Polar metabolites across seven organs of adult zebrafish kept in antimicrobial-treated or control water (HILIC positive mode)

Adult zebrafish were housed in autoclaved facility water with or without an antibiotic and antifungal cocktail (penicillin, streptomycin, kanamycin, ampicillin, amphotericin B) to deplete the gut microbiome. Brain, eye, caudal fin, heart, intestine, liver and skeletal muscle were collected and extracted for small polar metabolites. The study found that without gut bacteria, sorbitol made from dietary glucose in the intestine reaches the liver and drives fat buildup there.

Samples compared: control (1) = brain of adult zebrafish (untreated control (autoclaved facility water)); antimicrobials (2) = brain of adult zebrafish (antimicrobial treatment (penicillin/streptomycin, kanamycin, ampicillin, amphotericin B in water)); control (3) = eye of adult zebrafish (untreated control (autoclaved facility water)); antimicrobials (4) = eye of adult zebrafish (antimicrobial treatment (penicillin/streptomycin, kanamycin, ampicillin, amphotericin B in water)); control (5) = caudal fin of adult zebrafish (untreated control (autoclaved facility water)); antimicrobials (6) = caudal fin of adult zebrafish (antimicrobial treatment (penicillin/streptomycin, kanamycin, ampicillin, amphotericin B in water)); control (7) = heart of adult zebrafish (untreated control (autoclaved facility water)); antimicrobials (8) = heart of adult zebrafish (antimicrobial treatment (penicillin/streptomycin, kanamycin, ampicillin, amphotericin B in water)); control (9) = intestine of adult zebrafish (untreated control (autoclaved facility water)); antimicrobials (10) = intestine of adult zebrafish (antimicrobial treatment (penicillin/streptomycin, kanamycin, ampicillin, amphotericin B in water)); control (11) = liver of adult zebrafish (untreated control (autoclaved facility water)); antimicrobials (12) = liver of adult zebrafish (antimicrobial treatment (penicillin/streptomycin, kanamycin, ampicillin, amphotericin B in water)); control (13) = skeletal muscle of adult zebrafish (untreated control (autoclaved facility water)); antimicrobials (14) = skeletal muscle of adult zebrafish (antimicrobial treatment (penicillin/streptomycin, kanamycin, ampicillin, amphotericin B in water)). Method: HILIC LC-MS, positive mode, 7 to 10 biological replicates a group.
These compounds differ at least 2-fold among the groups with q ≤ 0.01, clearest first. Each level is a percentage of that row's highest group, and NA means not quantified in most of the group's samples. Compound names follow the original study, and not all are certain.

name,control (1),antimicrobials (2),control (3),antimicrobials (4),control (5),antimicrobials (6),control (7),antimicrobials (8),control (9),antimicrobials (10),control (11),antimicrobials (12),control (13),antimicrobials (14)
Deoxycarnitine,6,4,7,5,6,2,11,5,10,5,3,2,100,52
Adenosine,3,2,5,4,46,43,12,13,51,34,19,14,76,100
Hypoxanthine,6,5,100,83,99,93,5,3,17,20,3,5,28,32
Carnitine,5,5,6,4,12,9,34,26,28,8,6,3,100,69
Guanine,3,2,100,77,24,19,9,5,3,4,3,8,20,20
Phosphocholine,9,5,21,14,7,3,10,5,100,86,27,21,5,4
Cystathionine,17,20,62,70,65,100,4,2,37,61,29,24,3,3
Adenine,7,6,6,6,67,58,23,26,78,66,38,27,81,100
Phosphocreatine,12,5,9,5,13,9,35,16,19,17,7,4,100,58
Inosine,14,6,33,24,80,79,35,38,84,62,29,27,63,100
Creatinine,12,11,10,9,16,14,20,26,39,23,13,9,100,68
CAR 2:0,19,15,16,9,16,9,35,36,57,47,91,67,92,100
Citrulline,22,11,42,16,56,30,23,13,100,56,88,70,24,15
Pyridoxal,63,100,37,35,15,10,15,9,13,13,15,14,14,8
Hexanoic acid,13,30,35,20,100,88,20,19,11,18,77,75,90,83
Guanidinoacetic acid,7,7,13,8,16,12,9,9,25,23,87,100,12,15
Cytidine,25,19,19,16,100,96,15,14,86,91,22,11,20,24
4-Guanidinobutanoic acid,29,32,100,69,71,72,35,57,48,46,12,8,62,69
Guanosine,15,11,34,35,86,76,29,43,100,71,36,26,22,35
Ureidopropionic acid,34,35,12,9,22,26,59,57,51,100,25,23,97,60
Creatine,84,79,56,47,36,29,61,57,66,51,39,25,100,93
"N6,N6,N6-Trimethyllysine",11,11,13,16,33,24,72,81,100,54,26,30,71,39
4-Aminobenzoic acid,12,8,9,6,15,7,19,9,18,9,7,5,100,58
2-Aminoadipic acid,19,19,34,28,74,55,29,28,80,100,54,63,45,32
Urocanic acid,11,9,41,32,59,91,30,42,100,32,45,67,32,67
N-Acetylglucosamine,12,10,44,37,40,34,12,12,100,61,20,11,14,12
Trigonelline,13,9,20,17,47,24,20,16,55,28,41,100,54,62
Homoserine,43,36,46,35,29,37,43,31,77,76,28,58,100,84
Diethanolamine,71,62,39,38,27,27,100,92,72,47,25,37,35,29
Betaine,88,77,77,47,91,47,85,56,57,31,56,36,100,67
1-Methylhistidine,28,26,41,29,45,35,55,35,50,42,49,47,100,80
3-Methylhistidine,27,26,38,27,45,34,53,32,48,39,49,45,100,75

Carnitine, deoxycarnitine, phosphocreatine and creatinine all peak in skeletal muscle, in line with its high energy turnover. Guanine and hypoxanthine are highest in eye, where guanine crystals form the reflective iridophore layers. The fin samples included some attached muscle tissue.